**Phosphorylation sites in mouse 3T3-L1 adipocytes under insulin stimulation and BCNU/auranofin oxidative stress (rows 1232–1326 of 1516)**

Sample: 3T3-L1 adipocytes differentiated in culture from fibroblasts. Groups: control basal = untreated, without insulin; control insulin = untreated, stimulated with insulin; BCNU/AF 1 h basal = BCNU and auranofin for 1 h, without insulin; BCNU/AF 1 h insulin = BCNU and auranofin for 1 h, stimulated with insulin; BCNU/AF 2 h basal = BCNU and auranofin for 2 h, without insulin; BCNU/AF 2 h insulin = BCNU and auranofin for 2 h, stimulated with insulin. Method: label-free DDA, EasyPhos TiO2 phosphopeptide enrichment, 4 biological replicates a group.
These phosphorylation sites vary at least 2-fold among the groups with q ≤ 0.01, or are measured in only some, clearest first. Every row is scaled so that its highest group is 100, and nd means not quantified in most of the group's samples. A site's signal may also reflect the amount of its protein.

Tnks1bp1 S539 [P58871]: control basal = 53, control insulin = 69, BCNU/AF 1 h basal = 49, BCNU/AF 1 h insulin = 83, BCNU/AF 2 h basal = 45, BCNU/AF 2 h insulin = 100; Znf423 S1062 [Q80TS5]: control basal = 37, control insulin = 100, BCNU/AF 1 h basal = 32, BCNU/AF 1 h insulin = 81, BCNU/AF 2 h basal = nd, BCNU/AF 2 h insulin = 53; Nab2 S162 [Q61127]: control basal = 39, control insulin = 57, BCNU/AF 1 h basal = 49, BCNU/AF 1 h insulin = 87, BCNU/AF 2 h basal = 69, BCNU/AF 2 h insulin = 100; Mybbp1a S1325 [Q7TPV4]: control basal = 62, control insulin = 65, BCNU/AF 1 h basal = 41, BCNU/AF 1 h insulin = 59, BCNU/AF 2 h basal = 71, BCNU/AF 2 h insulin = 100; Atxn2 S593 [O70305]: control basal = 100, control insulin = 74, BCNU/AF 1 h basal = 81, BCNU/AF 1 h insulin = 76, BCNU/AF 2 h basal = 59, BCNU/AF 2 h insulin = 43; Fat4 S4878 [Q2PZL6]: control basal = 100, control insulin = 41, BCNU/AF 1 h basal = 47, BCNU/AF 1 h insulin = 38, BCNU/AF 2 h basal = 40, BCNU/AF 2 h insulin = 37; Arhgef17 S994 [Q80U35]: control basal = 75, control insulin = 36, BCNU/AF 1 h basal = 77, BCNU/AF 1 h insulin = 44, BCNU/AF 2 h basal = 100, BCNU/AF 2 h insulin = 54; Tns1 S163 [E9Q0S6]: control basal = 72, control insulin = 32, BCNU/AF 1 h basal = 87, BCNU/AF 1 h insulin = 31, BCNU/AF 2 h basal = 100, BCNU/AF 2 h insulin = 44; Prkag2 T165 [Q91WG5]: control basal = 37, control insulin = nd, BCNU/AF 1 h basal = 45, BCNU/AF 1 h insulin = nd, BCNU/AF 2 h basal = 100, BCNU/AF 2 h insulin = nd; Mavs S179 [Q8VCF0]: control basal = 34, control insulin = 91, BCNU/AF 1 h basal = 56, BCNU/AF 1 h insulin = 68, BCNU/AF 2 h basal = 59, BCNU/AF 2 h insulin = 100; Wac S96 [Q924H7]: control basal = 86, control insulin = nd, BCNU/AF 1 h basal = 100, BCNU/AF 1 h insulin = 63, BCNU/AF 2 h basal = 53, BCNU/AF 2 h insulin = 36; Ppp1r7 S45 [Q3UM45]: control basal = 53, control insulin = 35, BCNU/AF 1 h basal = 100, BCNU/AF 1 h insulin = 78, BCNU/AF 2 h basal = 45, BCNU/AF 2 h insulin = 44; Cep76 S83 [Q0VEJ0]: control basal = nd, control insulin = 80, BCNU/AF 1 h basal = 39, BCNU/AF 1 h insulin = 83, BCNU/AF 2 h basal = 46, BCNU/AF 2 h insulin = 100; Atxn2 T710 [O70305]: control basal = 100, control insulin = 93, BCNU/AF 1 h basal = 95, BCNU/AF 1 h insulin = 90, BCNU/AF 2 h basal = 64, BCNU/AF 2 h insulin = 49; Map2k2 S295 [Q63932]: control basal = 33, control insulin = 100, BCNU/AF 1 h basal = 42, BCNU/AF 1 h insulin = 57, BCNU/AF 2 h basal = 35, BCNU/AF 2 h insulin = 68; Oxr1 S201 [Q4KMM3]: control basal = nd, control insulin = 48, BCNU/AF 1 h basal = nd, BCNU/AF 1 h insulin = 35, BCNU/AF 2 h basal = nd, BCNU/AF 2 h insulin = 100; Rbm33 S357 [Q9CXK9]: control basal = 42, control insulin = 72, BCNU/AF 1 h basal = 34, BCNU/AF 1 h insulin = 79, BCNU/AF 2 h basal = 54, BCNU/AF 2 h insulin = 100; Mast4 S2517 [Q811L6]: control basal = 67, control insulin = 90, BCNU/AF 1 h basal = 39, BCNU/AF 1 h insulin = 100, BCNU/AF 2 h basal = 51, BCNU/AF 2 h insulin = 60; Atg16l1 S287 [Q8C0J2]: control basal = 32, control insulin = 29, BCNU/AF 1 h basal = 39, BCNU/AF 1 h insulin = 44, BCNU/AF 2 h basal = 46, BCNU/AF 2 h insulin = 100; Fxr2 S477 [Q9WVR4]: control basal = 85, control insulin = 40, BCNU/AF 1 h basal = 74, BCNU/AF 1 h insulin = 54, BCNU/AF 2 h basal = 100, BCNU/AF 2 h insulin = 59; Rexo1 S487 [Q7TT28]: control basal = 44, control insulin = 100, BCNU/AF 1 h basal = 54, BCNU/AF 1 h insulin = 78, BCNU/AF 2 h basal = 52, BCNU/AF 2 h insulin = 96; Mast4 S1368 [Q811L6]: control basal = 90, control insulin = 53, BCNU/AF 1 h basal = 94, BCNU/AF 1 h insulin = 60, BCNU/AF 2 h basal = 100, BCNU/AF 2 h insulin = 47; Sntb2 S202 [Q61235]: control basal = nd, control insulin = 45, BCNU/AF 1 h basal = 44, BCNU/AF 1 h insulin = 45, BCNU/AF 2 h basal = 32, BCNU/AF 2 h insulin = 100; Etv6 T165 [P97360]: control basal = nd, control insulin = 49, BCNU/AF 1 h basal = 31, BCNU/AF 1 h insulin = 64, BCNU/AF 2 h basal = 51, BCNU/AF 2 h insulin = 100.
Rragc S15 [Q99K70]: control basal = 33, control insulin = 80, BCNU/AF 1 h basal = 35, BCNU/AF 1 h insulin = 100, BCNU/AF 2 h basal = 42, BCNU/AF 2 h insulin = 96; Dop1b S715 and/or S718 [Q3UHQ6]: control basal = 50, control insulin = 73, BCNU/AF 1 h basal = 55, BCNU/AF 1 h insulin = 90, BCNU/AF 2 h basal = 50, BCNU/AF 2 h insulin = 100; Clec16a S848 [Q80U30]: control basal = 83, control insulin = 38, BCNU/AF 1 h basal = 100, BCNU/AF 1 h insulin = 43, BCNU/AF 2 h basal = 83, BCNU/AF 2 h insulin = 44; Atrx S84 [Q61687]: control basal = nd, control insulin = 82, BCNU/AF 1 h basal = nd, BCNU/AF 1 h insulin = 66, BCNU/AF 2 h basal = 44, BCNU/AF 2 h insulin = 100; Dennd4a S1584 [E9Q8V6]: control basal = 41, control insulin = nd, BCNU/AF 1 h basal = 33, BCNU/AF 1 h insulin = 100, BCNU/AF 2 h basal = nd, BCNU/AF 2 h insulin = 47; Spen S1283 [Q62504]: control basal = 39, control insulin = 95, BCNU/AF 1 h basal = 33, BCNU/AF 1 h insulin = 79, BCNU/AF 2 h basal = nd, BCNU/AF 2 h insulin = 100; Hivep1 S1030 [Q03172]: control basal = 40, control insulin = 100, BCNU/AF 1 h basal = nd, BCNU/AF 1 h insulin = 86, BCNU/AF 2 h basal = 44, BCNU/AF 2 h insulin = 100; Nfib S265 [P97863]: control basal = 30, control insulin = 33, BCNU/AF 1 h basal = 43, BCNU/AF 1 h insulin = nd, BCNU/AF 2 h basal = 94, BCNU/AF 2 h insulin = 100; Map2k2 S23 [Q63932]: control basal = 44, control insulin = 59, BCNU/AF 1 h basal = 61, BCNU/AF 1 h insulin = 61, BCNU/AF 2 h basal = 100, BCNU/AF 2 h insulin = 95; Arhgap31 S272 [A6X8Z5]: control basal = 100, control insulin = 47, BCNU/AF 1 h basal = 76, BCNU/AF 1 h insulin = 43, BCNU/AF 2 h basal = 76, BCNU/AF 2 h insulin = 35; Add3 S402 [Q9QYB5]: control basal = nd, control insulin = 32, BCNU/AF 1 h basal = nd, BCNU/AF 1 h insulin = nd, BCNU/AF 2 h basal = nd, BCNU/AF 2 h insulin = 100; Snx16 S51 [Q8C080]: control basal = nd, control insulin = 100, BCNU/AF 1 h basal = nd, BCNU/AF 1 h insulin = 84, BCNU/AF 2 h basal = nd, BCNU/AF 2 h insulin = 48; Irs2 S590 [P81122]: control basal = 36, control insulin = 91, BCNU/AF 1 h basal = nd, BCNU/AF 1 h insulin = 100, BCNU/AF 2 h basal = nd, BCNU/AF 2 h insulin = 55; Baz1b S189 [Q9Z277]: control basal = 34, control insulin = 77, BCNU/AF 1 h basal = 50, BCNU/AF 1 h insulin = 69, BCNU/AF 2 h basal = 61, BCNU/AF 2 h insulin = 100; Add3 S673 [Q9QYB5]: control basal = 100, control insulin = 44, BCNU/AF 1 h basal = 73, BCNU/AF 1 h insulin = 34, BCNU/AF 2 h basal = 72, BCNU/AF 2 h insulin = 35; Kdm3b S715 [Q6ZPY7]: control basal = 32, control insulin = 76, BCNU/AF 1 h basal = nd, BCNU/AF 1 h insulin = 96, BCNU/AF 2 h basal = nd, BCNU/AF 2 h insulin = 100; Dclk1 S358 [Q9JLM8]: control basal = 100, control insulin = 51, BCNU/AF 1 h basal = 50, BCNU/AF 1 h insulin = 31, BCNU/AF 2 h basal = 33, BCNU/AF 2 h insulin = 34; Alkbh3 S28 [Q8K1E6]: control basal = 100, control insulin = 100, BCNU/AF 1 h basal = 55, BCNU/AF 1 h insulin = 85, BCNU/AF 2 h basal = 47, BCNU/AF 2 h insulin = 59; Tbc1d4 S3 [Q8BYJ6]: control basal = nd, control insulin = nd, BCNU/AF 1 h basal = 37, BCNU/AF 1 h insulin = 66, BCNU/AF 2 h basal = 77, BCNU/AF 2 h insulin = 100; Inpp5b S156 [Q8K337]: control basal = nd, control insulin = 80, BCNU/AF 1 h basal = nd, BCNU/AF 1 h insulin = 100, BCNU/AF 2 h basal = 34, BCNU/AF 2 h insulin = 98; Peak1 S1203 [Q69Z38]: control basal = 100, control insulin = 44, BCNU/AF 1 h basal = 73, BCNU/AF 1 h insulin = 39, BCNU/AF 2 h basal = 68, BCNU/AF 2 h insulin = 33; Tnrc6b S1809 [Q8BKI2]: control basal = 44, control insulin = 62, BCNU/AF 1 h basal = 56, BCNU/AF 1 h insulin = 59, BCNU/AF 2 h basal = 88, BCNU/AF 2 h insulin = 100; Sh3bp4 S270 [Q921I6]: control basal = nd, control insulin = nd, BCNU/AF 1 h basal = nd, BCNU/AF 1 h insulin = 34, BCNU/AF 2 h basal = nd, BCNU/AF 2 h insulin = 100; Tbcel S41 [Q8C5W3]: control basal = 59, control insulin = 83, BCNU/AF 1 h basal = 44, BCNU/AF 1 h insulin = 100, BCNU/AF 2 h basal = 37, BCNU/AF 2 h insulin = 93.
Pcif1 S19 [P59114]: control basal = 44, control insulin = 77, BCNU/AF 1 h basal = nd, BCNU/AF 1 h insulin = 76, BCNU/AF 2 h basal = 57, BCNU/AF 2 h insulin = 100; Cdh11 S788 [P55288]: control basal = 100, control insulin = 57, BCNU/AF 1 h basal = 56, BCNU/AF 1 h insulin = 47, BCNU/AF 2 h basal = 68, BCNU/AF 2 h insulin = 54; Senp3 S163 [Q9EP97]: control basal = 51, control insulin = 88, BCNU/AF 1 h basal = 39, BCNU/AF 1 h insulin = 100, BCNU/AF 2 h basal = nd, BCNU/AF 2 h insulin = 72; Wrn S1045 [O09053]: control basal = 78, control insulin = nd, BCNU/AF 1 h basal = 100, BCNU/AF 1 h insulin = nd, BCNU/AF 2 h basal = 99, BCNU/AF 2 h insulin = 43; Anxa2 Y24 [P07356]: control basal = 41, control insulin = 56, BCNU/AF 1 h basal = 80, BCNU/AF 1 h insulin = 90, BCNU/AF 2 h basal = 84, BCNU/AF 2 h insulin = 100; Git1 S605 [Q68FF6]: control basal = 70, control insulin = 100, BCNU/AF 1 h basal = 59, BCNU/AF 1 h insulin = 75, BCNU/AF 2 h basal = 37, BCNU/AF 2 h insulin = 99; Fn1 S2475 [P11276]: control basal = 100, control insulin = 37, BCNU/AF 1 h basal = 38, BCNU/AF 1 h insulin = 37, BCNU/AF 2 h basal = 39, BCNU/AF 2 h insulin = 37; Smg7 S732 [Q5RJH6]: control basal = 41, control insulin = 100, BCNU/AF 1 h basal = 40, BCNU/AF 1 h insulin = 79, BCNU/AF 2 h basal = 56, BCNU/AF 2 h insulin = 83; Clip1 S203 [Q922J3]: control basal = 100, control insulin = 97, BCNU/AF 1 h basal = 97, BCNU/AF 1 h insulin = 61, BCNU/AF 2 h basal = 42, BCNU/AF 2 h insulin = 39; Champ1 S405 [Q8K327]: control basal = nd, control insulin = 64, BCNU/AF 1 h basal = nd, BCNU/AF 1 h insulin = 61, BCNU/AF 2 h basal = 39, BCNU/AF 2 h insulin = 100; Mier1 S482 [Q5UAK0]: control basal = 47, control insulin = 95, BCNU/AF 1 h basal = 57, BCNU/AF 1 h insulin = 79, BCNU/AF 2 h basal = 72, BCNU/AF 2 h insulin = 100; Rexo1 S505 [Q7TT28]: control basal = nd, control insulin = 68, BCNU/AF 1 h basal = nd, BCNU/AF 1 h insulin = nd, BCNU/AF 2 h basal = 38, BCNU/AF 2 h insulin = 100; Itpr2 S1160 [Q9Z329]: control basal = 35, control insulin = 54, BCNU/AF 1 h basal = nd, BCNU/AF 1 h insulin = 72, BCNU/AF 2 h basal = 47, BCNU/AF 2 h insulin = 100; Cux1 S1199 and/or S1200 [H3BK24]: control basal = nd, control insulin = 42, BCNU/AF 1 h basal = nd, BCNU/AF 1 h insulin = nd, BCNU/AF 2 h basal = 36, BCNU/AF 2 h insulin = 100; Tmem134 S70 [Q8R0J4]: control basal = nd, control insulin = 55, BCNU/AF 1 h basal = nd, BCNU/AF 1 h insulin = 60, BCNU/AF 2 h basal = 41, BCNU/AF 2 h insulin = 100; Ahnak S5519 [E9Q616]: control basal = 99, control insulin = 33, BCNU/AF 1 h basal = 100, BCNU/AF 1 h insulin = 42, BCNU/AF 2 h basal = 75, BCNU/AF 2 h insulin = 75; Prrc2a S1145 [Q7TSC1]: control basal = 72, control insulin = 64, BCNU/AF 1 h basal = 66, BCNU/AF 1 h insulin = 83, BCNU/AF 2 h basal = 49, BCNU/AF 2 h insulin = 100; Rbpms T118 [Q9WVB0]: control basal = nd, control insulin = 36, BCNU/AF 1 h basal = nd, BCNU/AF 1 h insulin = 37, BCNU/AF 2 h basal = nd, BCNU/AF 2 h insulin = 100; Arhgef2 S885 [Q60875]: control basal = 64, control insulin = 41, BCNU/AF 1 h basal = 95, BCNU/AF 1 h insulin = 50, BCNU/AF 2 h basal = 100, BCNU/AF 2 h insulin = 85; Igbp1 S4 [Q61249]: control basal = 45, control insulin = 44, BCNU/AF 1 h basal = 49, BCNU/AF 1 h insulin = 69, BCNU/AF 2 h basal = 100, BCNU/AF 2 h insulin = 97; Nup107 T46 [Q8BH74]: control basal = 100, control insulin = nd, BCNU/AF 1 h basal = 82, BCNU/AF 1 h insulin = 36, BCNU/AF 2 h basal = 60, BCNU/AF 2 h insulin = 42; Myo9a S2293 [Q8C170]: control basal = 33, control insulin = 75, BCNU/AF 1 h basal = nd, BCNU/AF 1 h insulin = 93, BCNU/AF 2 h basal = nd, BCNU/AF 2 h insulin = 100; Rb1cc1 T285 [Q9ESK9]: control basal = 72, control insulin = 32, BCNU/AF 1 h basal = 100, BCNU/AF 1 h insulin = nd, BCNU/AF 2 h basal = 83, BCNU/AF 2 h insulin = 62; Supt6h T1539 [Q62383]: control basal = 49, control insulin = 100, BCNU/AF 1 h basal = 42, BCNU/AF 1 h insulin = 38, BCNU/AF 2 h basal = nd, BCNU/AF 2 h insulin = 33.
Farp2 S478 and/or S482 [Q91VS8]: control basal = 52, control insulin = 91, BCNU/AF 1 h basal = 55, BCNU/AF 1 h insulin = 89, BCNU/AF 2 h basal = 38, BCNU/AF 2 h insulin = 100; Asap3 S286 [Q5U464]: control basal = 100, control insulin = 43, BCNU/AF 1 h basal = 38, BCNU/AF 1 h insulin = 39, BCNU/AF 2 h basal = 37, BCNU/AF 2 h insulin = 32; Bltp3a S746 [B2KF50]: control basal = 47, control insulin = 64, BCNU/AF 1 h basal = 72, BCNU/AF 1 h insulin = 100, BCNU/AF 2 h basal = 44, BCNU/AF 2 h insulin = 43; Ppp1r3d S23 [A2AJW4]: control basal = nd, control insulin = 71, BCNU/AF 1 h basal = nd, BCNU/AF 1 h insulin = 100, BCNU/AF 2 h basal = 47, BCNU/AF 2 h insulin = 100; Stk3 T390 [Q9JI10]: control basal = 38, control insulin = 100, BCNU/AF 1 h basal = 34, BCNU/AF 1 h insulin = 88, BCNU/AF 2 h basal = 43, BCNU/AF 2 h insulin = nd; Mycbp2 S3550 [Q7TPH6]: control basal = 44, control insulin = 64, BCNU/AF 1 h basal = 47, BCNU/AF 1 h insulin = 65, BCNU/AF 2 h basal = 76, BCNU/AF 2 h insulin = 100; Prrc2c S102 [Q3TLH4]: control basal = 34, control insulin = 49, BCNU/AF 1 h basal = 33, BCNU/AF 1 h insulin = 51, BCNU/AF 2 h basal = nd, BCNU/AF 2 h insulin = 100; Urgcp S829 [Q5NCI0]: control basal = 39, control insulin = 71, BCNU/AF 1 h basal = nd, BCNU/AF 1 h insulin = 74, BCNU/AF 2 h basal = 50, BCNU/AF 2 h insulin = 100; Ppp1r7 S48 [Q3UM45]: control basal = 50, control insulin = 36, BCNU/AF 1 h basal = 100, BCNU/AF 1 h insulin = 70, BCNU/AF 2 h basal = 47, BCNU/AF 2 h insulin = 39; Eif4b S406 [Q8BGD9]: control basal = 44, control insulin = 80, BCNU/AF 1 h basal = 66, BCNU/AF 1 h insulin = 92, BCNU/AF 2 h basal = 73, BCNU/AF 2 h insulin = 100; Uri1 S439 [Q3TLD5]: control basal = 42, control insulin = 33, BCNU/AF 1 h basal = 39, BCNU/AF 1 h insulin = nd, BCNU/AF 2 h basal = 100, BCNU/AF 2 h insulin = nd; Hapstr1 S167 [Q14AM7]: control basal = nd, control insulin = nd, BCNU/AF 1 h basal = 36, BCNU/AF 1 h insulin = nd, BCNU/AF 2 h basal = 97, BCNU/AF 2 h insulin = 100; Senp7 S47 [Q8BUH8]: control basal = nd, control insulin = 49, BCNU/AF 1 h basal = nd, BCNU/AF 1 h insulin = 66, BCNU/AF 2 h basal = nd, BCNU/AF 2 h insulin = 100; Cep170b S1122 [Q80U49]: control basal = 97, control insulin = 50, BCNU/AF 1 h basal = 100, BCNU/AF 1 h insulin = 62, BCNU/AF 2 h basal = 88, BCNU/AF 2 h insulin = 83; Sbf1 T1137 [Q6ZPE2]: control basal = 58, control insulin = 46, BCNU/AF 1 h basal = 89, BCNU/AF 1 h insulin = 71, BCNU/AF 2 h basal = 100, BCNU/AF 2 h insulin = 73; Jade1 S735 [Q6ZPI0]: control basal = 35, control insulin = 77, BCNU/AF 1 h basal = nd, BCNU/AF 1 h insulin = 83, BCNU/AF 2 h basal = 50, BCNU/AF 2 h insulin = 100; Acacb S212 [E9Q4Z2]: control basal = 100, control insulin = 75, BCNU/AF 1 h basal = 79, BCNU/AF 1 h insulin = 50, BCNU/AF 2 h basal = 63, BCNU/AF 2 h insulin = 47; Snapin S133 [Q9Z266]: control basal = 45, control insulin = 95, BCNU/AF 1 h basal = 51, BCNU/AF 1 h insulin = 100, BCNU/AF 2 h basal = 49, BCNU/AF 2 h insulin = 76; Cdc27 S365 [A2A6Q5]: control basal = nd, control insulin = 38, BCNU/AF 1 h basal = nd, BCNU/AF 1 h insulin = 50, BCNU/AF 2 h basal = nd, BCNU/AF 2 h insulin = 100; Zbtb21 S352 [G3X9A3]: control basal = nd, control insulin = 44, BCNU/AF 1 h basal = nd, BCNU/AF 1 h insulin = 55, BCNU/AF 2 h basal = nd, BCNU/AF 2 h insulin = 100; Sec23ip S600 [Q6NZC7]: control basal = nd, control insulin = 80, BCNU/AF 1 h basal = nd, BCNU/AF 1 h insulin = 100, BCNU/AF 2 h basal = 46, BCNU/AF 2 h insulin = nd; Lrrc16a S1258 [D3Z030]: control basal = 66, control insulin = 100, BCNU/AF 1 h basal = nd, BCNU/AF 1 h insulin = 88, BCNU/AF 2 h basal = 39, BCNU/AF 2 h insulin = nd; Fbxo42 S373 [Q6PDJ6]: control basal = nd, control insulin = nd, BCNU/AF 1 h basal = nd, BCNU/AF 1 h insulin = 34, BCNU/AF 2 h basal = nd, BCNU/AF 2 h insulin = 100.